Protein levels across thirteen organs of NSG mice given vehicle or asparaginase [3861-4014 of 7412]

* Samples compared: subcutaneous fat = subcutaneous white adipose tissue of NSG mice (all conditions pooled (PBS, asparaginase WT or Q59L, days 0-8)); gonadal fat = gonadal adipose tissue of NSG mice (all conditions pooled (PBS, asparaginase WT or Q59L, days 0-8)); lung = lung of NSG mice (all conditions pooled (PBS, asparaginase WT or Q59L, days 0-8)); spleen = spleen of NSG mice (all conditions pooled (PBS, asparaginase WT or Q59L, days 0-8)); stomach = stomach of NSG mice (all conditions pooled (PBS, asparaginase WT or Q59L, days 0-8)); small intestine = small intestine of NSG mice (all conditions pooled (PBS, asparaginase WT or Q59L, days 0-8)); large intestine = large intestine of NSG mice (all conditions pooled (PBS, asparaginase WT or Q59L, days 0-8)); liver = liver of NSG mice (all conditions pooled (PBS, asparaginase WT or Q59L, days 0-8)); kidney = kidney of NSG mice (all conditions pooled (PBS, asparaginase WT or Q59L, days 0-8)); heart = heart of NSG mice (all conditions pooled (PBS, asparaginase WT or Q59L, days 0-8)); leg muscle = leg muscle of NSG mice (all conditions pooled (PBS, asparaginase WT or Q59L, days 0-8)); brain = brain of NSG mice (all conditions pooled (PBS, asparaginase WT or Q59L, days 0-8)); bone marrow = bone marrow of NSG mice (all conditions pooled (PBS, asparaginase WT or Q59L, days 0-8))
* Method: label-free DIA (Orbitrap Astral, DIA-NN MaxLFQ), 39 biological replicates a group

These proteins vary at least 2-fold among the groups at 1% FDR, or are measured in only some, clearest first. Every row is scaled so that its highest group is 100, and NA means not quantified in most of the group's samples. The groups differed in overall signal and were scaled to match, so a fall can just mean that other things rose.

Gene name,Accession,Name,subcutaneous fat,gonadal fat,lung,spleen,stomach,small intestine,large intestine,liver,kidney,heart,leg muscle,brain,bone marrow
Tspan15,F7BWT7,Tetraspanin-15,26,24,100,40,60,65,39,NA,NA,NA,NA,37,NA
Pclo,Q9QYX7,Protein piccolo,24,17,22,30,15,35,14,24,25,24,NA,100,28
Uaca,Q8CGB3,Uveal autoantigen with coiled-coil domains and ankyrin repeats,44,45,61,26,44,69,46,37,69,53,100,25,24
Oas1a,P11928,2'-5'-oligoadenylate synthase 1A,26,NA,24,27,42,81,100,NA,NA,NA,NA,NA,45
Lyar,Q08288,Cell growth-regulating nucleolar protein,31,32,39,65,52,100,59,64,26,32,NA,24,97
Nsun2,Q1HFZ0,RNA cytosine C(5)-methyltransferase NSUN2,28,30,31,89,48,77,52,36,26,24,26,25,100
Atad1,Q9D5T0,Outer mitochondrial transmembrane helix translocase,39,41,24,32,35,39,41,48,63,100,35,80,32
Dock7,Q8R1A4,Dedicator of cytokinesis protein 7,43,39,100,70,68,45,47,24,26,25,NA,46,47
Ncbp1,Q3UYV9,Nuclear cap-binding protein subunit 1,32,30,50,90,60,88,55,29,24,NA,NA,53,100
Ppp6r3,Q922D4,Serine/threonine-protein phosphatase 6 regulatory subunit 3,31,31,55,67,34,55,42,34,41,24,100,49,70
Pycr3,Q9DCC4,Pyrroline-5-carboxylate reductase 3,71,70,NA,97,42,NA,73,46,43,50,24,100,85
Ankmy2,Q3TPE9,Ankyrin repeat and MYND domain-containing protein 2,32,28,32,37,37,100,33,NA,NA,NA,NA,76,24
Vta1,Q9CR26,Vacuolar protein sorting-associated protein VTA1 homolog,38,40,52,48,47,NA,35,24,29,43,38,100,39
Sec24c,G3X972,"SEC24 homolog C, COPII coat complex component",49,51,78,100,93,50,68,78,64,25,24,77,98
Jak1,P52332,Tyrosine-protein kinase JAK1,41,35,71,100,36,41,30,31,29,28,NA,24,72
Map4k1,P70218,Mitogen-activated protein kinase kinase kinase kinase 1,NA,NA,23,72,NA,NA,NA,NA,NA,NA,NA,NA,100
Otud7b,B2RUR8,OTU domain-containing protein 7B,37,35,100,32,24,28,27,29,45,34,44,79,33
Mertk,Q60805,Tyrosine-protein kinase Mer,52,53,40,100,NA,54,24,40,54,50,NA,70,38
Mapk8,Q91Y86,Mitogen-activated protein kinase 8,NA,NA,NA,34,24,95,35,NA,NA,NA,66,100,NA
Esrp1,Q3US41,Epithelial splicing regulatory protein 1,NA,NA,24,NA,71,56,100,NA,NA,NA,NA,NA,NA
Pa2g4,P50580,Proliferation-associated protein 2G4,30,36,32,79,48,69,53,54,37,33,24,26,100
Mrpl44,Q9CY73,Large ribosomal subunit protein mL44,44,42,24,37,45,61,68,64,78,100,50,47,38
Fpgt,G5E8F4,Fucose-1-phosphate guanylyltransferase,31,34,57,44,48,82,100,63,54,29,NA,51,24
Cd109,Q8R422,CD109 antigen,37,72,24,NA,52,25,100,NA,NA,NA,NA,28,26
Mcu,Q3UMR5,"Calcium uniporter protein, mitochondrial",27,25,44,38,66,100,86,25,24,44,51,82,44
Bsg,P18572,Basigin,88,94,24,31,54,26,60,58,68,100,66,68,44
Dis3l,Q8C0S1,DIS3-like exonuclease 1,100,64,54,46,33,42,27,49,45,NA,43,24,46
Ppp1cc,P63087,Serine/threonine-protein phosphatase PP1-gamma catalytic subunit,40,33,55,46,33,67,49,24,52,40,46,100,47
Tesc,Q9JKL5,Calcineurin B homologous protein 3,NA,NA,NA,NA,100,NA,NA,NA,24,68,NA,54,NA
Hemk2,Q6SKR2,Methyltransferase HEMK2,85,100,42,77,29,NA,24,34,33,63,38,62,51
Hbq1b,Q3U0A6,Globin d1,48,55,55,100,NA,NA,NA,44,63,86,NA,24,75
Cyct,P00015,"Cytochrome c, testis-specific",NA,18,NA,NA,NA,NA,NA,NA,NA,100,NA,NA,NA
Prmt3,Q922H1,Protein arginine N-methyltransferase 3,46,39,25,100,50,48,56,41,43,NA,NA,61,97
Ptpn9,O35239,Tyrosine-protein phosphatase non-receptor type 9,41,42,63,60,49,NA,41,NA,25,NA,NA,100,37
Vapa,Q9WV55,Vesicle-associated membrane protein-associated protein A,43,43,60,40,45,42,41,34,27,25,69,100,38
Cdk17,Q8K0D0,Cyclin-dependent kinase 17,52,45,77,40,47,52,39,25,40,NA,NA,100,36
Coa3,Q9D2R6,"Cytochrome c oxidase assembly factor 3 homolog, mitochondrial",33,30,41,30,96,77,80,42,81,100,31,87,25
Mrps10,Q80ZK0,Small ribosomal subunit protein uS10m,36,33,26,25,42,79,53,88,87,100,56,36,32
Rpa3,Q9CQ71,Replication protein A 14 kDa subunit,36,34,41,79,51,64,67,34,25,50,49,37,100
Cfap20,Q8BTU1,Cilia- and flagella-associated protein 20,35,39,63,45,50,NA,55,26,25,NA,NA,100,66
Akap7,Q7TN79,A-kinase anchor protein 7 isoform gamma,31,27,26,27,25,30,34,25,25,NA,NA,100,NA
Actr10,Q9QZB7,Actin-related protein 10,44,50,83,39,58,69,55,25,38,48,36,100,33
Septin2,P42208,Septin-2,65,60,100,64,61,39,54,25,38,26,26,51,43
Rgs14,P97492,Regulator of G-protein signaling 14,NA,NA,NA,22,NA,NA,NA,NA,NA,NA,NA,100,41
Eif4g3,Q80XI3,Eukaryotic translation initiation factor 4 gamma 3,49,41,50,80,50,53,47,57,82,25,45,100,52
Fggy,A2AJL3,FGGY carbohydrate kinase domain-containing protein,76,85,46,38,39,25,57,96,100,49,43,30,25
Sirt4,Q8R216,"NAD-dependent protein lipoamidase sirtuin-4, mitochondrial",NA,NA,NA,NA,25,NA,NA,NA,NA,100,85,32,NA
Dhx15,O35286,ATP-dependent RNA helicase DHX15,32,33,45,81,47,73,60,36,35,25,27,47,100
Fam241b,Q9D882,Protein FAM241B,NA,NA,26,NA,27,NA,25,NA,NA,NA,NA,100,NA
Tbl2,Q9R099,Transducin beta-like protein 2,100,100,42,46,56,34,46,51,25,NA,NA,32,56
Exoc4,O35382,Exocyst complex component 4,49,41,91,74,61,44,47,26,43,25,NA,100,65
Oxa1l,Q8BGA9,Mitochondrial inner membrane protein OXA1L,42,46,25,44,53,32,43,65,58,100,NA,42,43
Arhgap24,Q8C4V1,Rho GTPase-activating protein 24,31,25,38,NA,25,NA,25,NA,100,NA,NA,NA,NA
Tfam,P40630,"Transcription factor A, mitochondrial",25,29,36,NA,32,35,42,30,53,100,37,45,NA
Rfc2,Q9WUK4,Replication factor C subunit 2,30,33,31,67,38,90,40,75,25,NA,NA,25,100
Q6PIU9,Q6PIU9,Uncharacterized protein FLJ45252 homolog,37,47,56,40,48,NA,47,43,100,43,41,25,33
Morf4l2,Q9R0Q4,Mortality factor 4-like protein 2,NA,NA,53,45,61,100,41,41,19,NA,NA,24,61
Wdr1,O88342,WD repeat-containing protein 1,56,50,63,92,69,55,100,25,42,89,57,77,82
Srsf1,Q6PDM2,Serine/arginine-rich splicing factor 1,47,41,33,48,40,65,68,89,100,34,25,47,55
Rcn2,Q8BP92,Reticulocalbin-2,58,56,38,25,33,39,51,27,53,40,81,100,NA
Clic3,Q9D7P7,Chloride intracellular channel protein 3,NA,NA,100,NA,21,NA,NA,NA,NA,NA,NA,NA,NA
D3Ertd751e,Q8BGN2,UPF0462 protein C4orf33 homolog,51,51,25,NA,29,NA,32,NA,32,100,NA,57,NA
Tulp3,O88413,Tubby-related protein 3,39,27,43,35,NA,NA,25,NA,100,NA,NA,36,NA
Armc1,Q9D7A8,Armadillo repeat-containing protein 1,34,34,26,44,55,25,34,67,77,73,36,100,38
Ppox,P51175,Protoporphyrinogen oxidase,41,39,29,99,38,NA,25,43,40,43,31,38,100
Abcc9,P70170,ATP-binding cassette sub-family C member 9,31,25,NA,NA,36,NA,NA,26,NA,93,100,39,30
Tmem33,Q9CR67,Transmembrane protein 33,63,75,42,78,73,NA,34,62,30,25,25,100,87
Ptpmt1,Q66GT5,Phosphatidylglycerophosphatase and protein-tyrosine phosphatase 1,41,46,41,30,61,NA,55,47,56,72,NA,100,25
Trmt1l,A2RSY6,tRNA (guanine(27)-N(2))-dimethyltransferase,37,30,39,53,40,100,51,33,35,NA,NA,25,60
Slfn1,Q9Z0I7,Schlafen family member 1,NA,NA,23,32,NA,NA,NA,NA,NA,NA,NA,NA,100
Btnl9,Q8BJE2,Butyrophilin-like protein 9,100,86,NA,NA,30,NA,NA,NA,25,51,NA,NA,NA
Rps2,P25444,Small ribosomal subunit protein uS5,28,31,30,87,54,40,59,55,34,44,25,29,100
Bcs1l,Q9CZP5,Mitochondrial chaperone BCS1,42,42,31,26,43,42,38,46,34,100,48,82,25
Pfkfb3,Q7TS91,"6-phosphofructo-2-kinase/fructose-2,6-biphosphatase 3",76,82,25,44,NA,NA,NA,NA,NA,NA,100,NA,76
Commd8,Q9CZG3,COMM domain-containing protein 8,63,60,32,25,35,NA,51,52,100,41,NA,40,27
Ovca2,Q9D7E3,Esterase OVCA2,66,61,44,100,57,NA,60,63,60,NA,NA,25,89
Scyl2,Q8CFE4,SCY1-like protein 2,31,30,56,47,45,29,38,38,47,27,25,100,50
Slc25a46,Q9CQS4,Mitochondrial outer membrane protein SLC25A46,NA,NA,NA,25,31,NA,29,NA,NA,68,NA,100,NA
Irak3,Q8K4B2,Interleukin-1 receptor-associated kinase 3,49,53,43,57,25,NA,29,NA,NA,NA,NA,NA,100
Gpr89,Q8BS95,Golgi pH regulator,30,23,39,37,45,100,39,34,NA,NA,NA,35,NA
Mospd1,Q8VEL0,Motile sperm domain-containing protein 1,48,44,NA,NA,NA,25,NA,NA,NA,NA,100,NA,NA
Adcy2,Q80TL1,Adenylate cyclase type 2,NA,NA,16,NA,NA,NA,NA,NA,NA,NA,NA,100,15
Fmnl2,A2APV2,Formin-like protein 2,50,41,100,89,36,NA,25,42,43,NA,NA,85,51
Scg3,P47867,Secretogranin-3,NA,NA,NA,NA,25,37,59,NA,NA,NA,NA,100,NA
Inpp5f,Q8CDA1,Phosphatidylinositide phosphatase SAC2,28,25,42,26,40,NA,29,37,93,NA,NA,100,25
Acsl3,Q9CZW4,Fatty acid CoA ligase Acsl3,38,31,25,41,49,40,69,63,33,NA,72,100,30
Gpx4,O70325,Phospholipid hydroperoxide glutathione peroxidase GPX4,68,100,62,50,42,27,25,50,97,99,86,70,47
Zfr,O88532,Zinc finger RNA-binding protein,35,41,58,62,54,69,60,60,41,25,NA,100,48
Rps14,P62264,Small ribosomal subunit protein uS11,41,45,37,89,62,54,59,78,42,47,27,25,100
Ptpra,P18052,Receptor-type tyrosine-protein phosphatase alpha,36,36,49,50,34,44,30,NA,30,25,NA,100,34
Coro1b,Q9WUM3,Coronin-1B,56,59,39,100,28,48,47,30,28,25,NA,40,49
Ltbp4,Q8K4G1,Latent-transforming growth factor beta-binding protein 4,50,70,58,25,93,100,82,NA,32,100,55,NA,NA
Fkbp4,P30416,Peptidyl-prolyl cis-trans isomerase FKBP4,26,25,29,43,47,100,63,47,57,57,25,41,41
Hdac1,O09106,Histone deacetylase 1,51,49,65,81,52,40,78,27,35,31,25,36,100
Dctpp1,Q9QY93,dCTP pyrophosphatase 1,45,45,25,48,43,69,59,79,51,100,89,25,50
Memo1,Q91VH6,Protein MEMO1,45,57,25,95,34,34,55,34,42,100,75,26,100
Wdhd1,P59328,WD repeat and HMG-box DNA-binding protein 1,NA,NA,NA,97,NA,39,25,NA,NA,NA,NA,NA,100
Gabpa,Q00422,GA-binding protein alpha chain,40,48,25,100,71,NA,50,44,41,NA,NA,NA,90
Arhgap10,Q6Y5D8,Rho GTPase-activating protein 10,43,34,39,53,56,33,45,NA,100,NA,60,25,44
Psme4,Q5SSW2,Proteasome activator complex subunit 4,34,41,31,43,35,39,40,50,52,84,100,25,41
Avl9,Q80U56,Late secretory pathway protein AVL9 homolog,25,31,25,32,35,46,31,26,41,NA,NA,100,35
Exoc3,Q6KAR6,Exocyst complex component 3,50,47,82,78,64,49,51,40,67,25,NA,100,72
Exoc1,Q8R3S6,Exocyst complex component 1,56,57,91,61,55,69,54,51,66,25,NA,100,59
Wdsub1,Q9D0I6,"WD repeat, SAM and U-box domain-containing protein 1",56,63,37,28,43,NA,51,25,NA,100,80,39,NA
Emg1,O35130,Ribosomal RNA small subunit methyltransferase NEP1,36,45,46,88,64,81,84,70,50,NA,NA,25,100
Lonp1,Q8CGK3,"Lon protease homolog, mitochondrial",46,47,26,25,60,48,40,87,84,100,58,47,25
Mars2,Q499X9,"Methionine--tRNA ligase, mitochondrial",33,30,25,31,40,NA,45,NA,37,100,37,60,37
Eipr1,Q8K0G5,EARP and GARP complex-interacting protein 1,53,53,40,58,37,39,58,31,51,32,25,100,56
Dock11,A2AF47,Dedicator of cytokinesis protein 11,70,54,33,73,38,58,25,NA,NA,NA,NA,28,100
Pdcl3,Q8BVF2,Phosducin-like protein 3,43,46,61,62,68,NA,62,25,29,52,100,31,84
Polr1a,O35134,DNA-directed RNA polymerase I subunit RPA1,28,26,25,52,30,54,25,100,46,NA,NA,26,57
Porcn,Q9JJJ7,Protein-serine O-palmitoleoyltransferase porcupine,NA,22,39,NA,NA,NA,NA,NA,NA,NA,NA,100,NA
Atg9a,Q68FE2,Autophagy-related protein 9A,28,27,33,25,29,31,26,31,28,100,71,89,38
Ap1g2,O88512,AP-1 complex subunit gamma-like 2,31,26,45,70,58,100,66,NA,25,NA,NA,NA,79
Emc7,Q9EP72,Endoplasmic reticulum membrane protein complex subunit 7,65,100,25,45,34,NA,27,35,34,32,39,48,49
Prss34,Q80UR4,Mast cell protease-11,NA,NA,27,16,NA,NA,NA,NA,NA,NA,NA,NA,100
Snrpd2,P62317,Small nuclear ribonucleoprotein Sm D2,50,47,52,82,49,94,70,42,56,40,25,43,100
Nmral1,Q8K2T1,NmrA-like family domain-containing protein 1,29,29,29,94,28,31,31,32,26,25,31,57,100
Snx29,Q9D3S3,Sorting nexin-29,49,37,40,53,29,NA,25,29,100,NA,NA,40,49
Bicd2,Q921C5,Protein bicaudal D homolog 2,54,52,46,43,36,35,33,42,40,100,50,25,47
Rbbp4,Q60972,Histone-binding protein RBBP4,55,43,26,82,43,83,64,83,70,25,26,44,100
Dnajc2,P54103,DnaJ homolog subfamily C member 2,36,35,33,61,32,71,44,55,48,25,42,27,100
Atad3a,Q925I1,ATPase family AAA domain-containing protein 3A,54,67,25,50,77,86,62,75,76,100,45,65,49
Raly,Q64012,RNA-binding protein Raly,34,25,36,100,36,49,42,32,32,26,27,26,86
Usp2,O88623,Ubiquitin carboxyl-terminal hydrolase 2,NA,NA,NA,NA,NA,NA,NA,NA,100,NA,25,NA,NA
Pcyox1,Q9CQF9,Prenylcysteine oxidase 1,75,100,59,47,69,25,36,35,28,28,41,58,34
Sema7a,Q9QUR8,Semaphorin-7A,34,33,44,25,54,NA,40,NA,NA,NA,NA,100,NA
Gpat4,Q8K2C8,Glycerol-3-phosphate acyltransferase 4,73,84,25,37,36,NA,33,35,80,100,50,26,NA
Pdzd2,E9Q1M1,PDZ domain-containing protein 2,33,34,100,NA,28,NA,20,NA,31,26,NA,23,NA
Psma5,Q9Z2U1,Proteasome subunit alpha type-5,83,88,48,25,46,49,67,100,65,80,83,57,25
Snrpa1,P57784,U2 small nuclear ribonucleoprotein A',46,49,56,88,49,97,66,59,51,33,25,43,100
Bcap29,Q61334,B-cell receptor-associated protein 29,49,52,63,73,39,48,33,NA,25,44,100,64,70
Snx16,Q8C080,Sorting nexin-16,NA,NA,19,NA,22,NA,24,NA,36,47,NA,100,NA
Nup155,Q99P88,Nuclear pore complex protein Nup155,39,45,71,87,64,76,48,48,36,25,NA,49,100
Ark2n,Q8BH50,Protein ARK2N,39,38,27,25,28,51,31,40,55,83,59,100,35
Rbm27,Q5SFM8,RNA-binding protein 27,30,25,42,39,37,100,60,61,60,30,NA,31,36
QNG1,G3X8U3,Queuosine 5'-phosphate N-glycosylase/hydrolase,54,68,57,76,55,100,68,25,50,87,62,34,63
Msln,Q61468,Mesothelin,NA,100,46,NA,NA,NA,25,NA,NA,NA,NA,NA,NA
Galk2,Q68FH4,N-acetylgalactosamine kinase,55,57,58,51,65,NA,100,27,76,56,NA,25,39
Pi16,Q9ET66,Peptidase inhibitor 16,100,27,NA,NA,NA,NA,NA,NA,NA,26,43,NA,25
Cdv3,Q4VAA2,Protein CDV3,31,35,25,30,30,54,35,68,40,100,86,47,42
Pym1,Q8CHP5,Partner of Y14 and mago,55,77,28,25,26,48,44,100,59,52,76,41,45
Rragc,Q99K70,Ras-related GTP-binding protein C,75,100,46,36,36,37,26,25,45,27,28,57,36
Arcn1,Q5XJY5,Coatomer subunit delta,59,62,53,57,77,72,100,66,54,29,25,34,60
Sec24a,Q3U2P1,Protein transport protein Sec24A,28,33,25,31,45,93,37,100,42,26,36,31,33
Rpl23a,P62751,Large ribosomal subunit protein uL23,35,39,35,87,46,28,56,68,25,38,31,30,100
Irf3,P70671,Interferon regulatory factor 3,45,48,41,42,36,41,41,100,42,NA,NA,25,48
Denr,Q9CQJ6,Density-regulated protein,100,86,45,30,29,36,25,100,74,47,85,75,39
Dck,P43346,Deoxycytidine kinase,NA,NA,NA,86,NA,35,25,NA,NA,NA,NA,NA,100
Grk5,Q8VEB1,G protein-coupled receptor kinase 5,NA,NA,100,40,25,NA,NA,NA,NA,NA,NA,31,NA
Ift22,Q9DAI2,Intraflagellar transport protein 22 homolog,48,47,27,31,25,34,30,NA,38,NA,NA,100,31
Mrpl53,Q9D1H8,Large ribosomal subunit protein mL53,44,43,25,45,49,NA,70,56,66,100,41,39,34
Snd1,Q78PY7,Staphylococcal nuclease domain-containing protein 1,31,39,46,47,66,53,42,100,38,25,27,28,64
Pitrm1,Q8K411,"Presequence protease, mitochondrial",58,76,25,75,49,49,57,43,65,100,66,42,75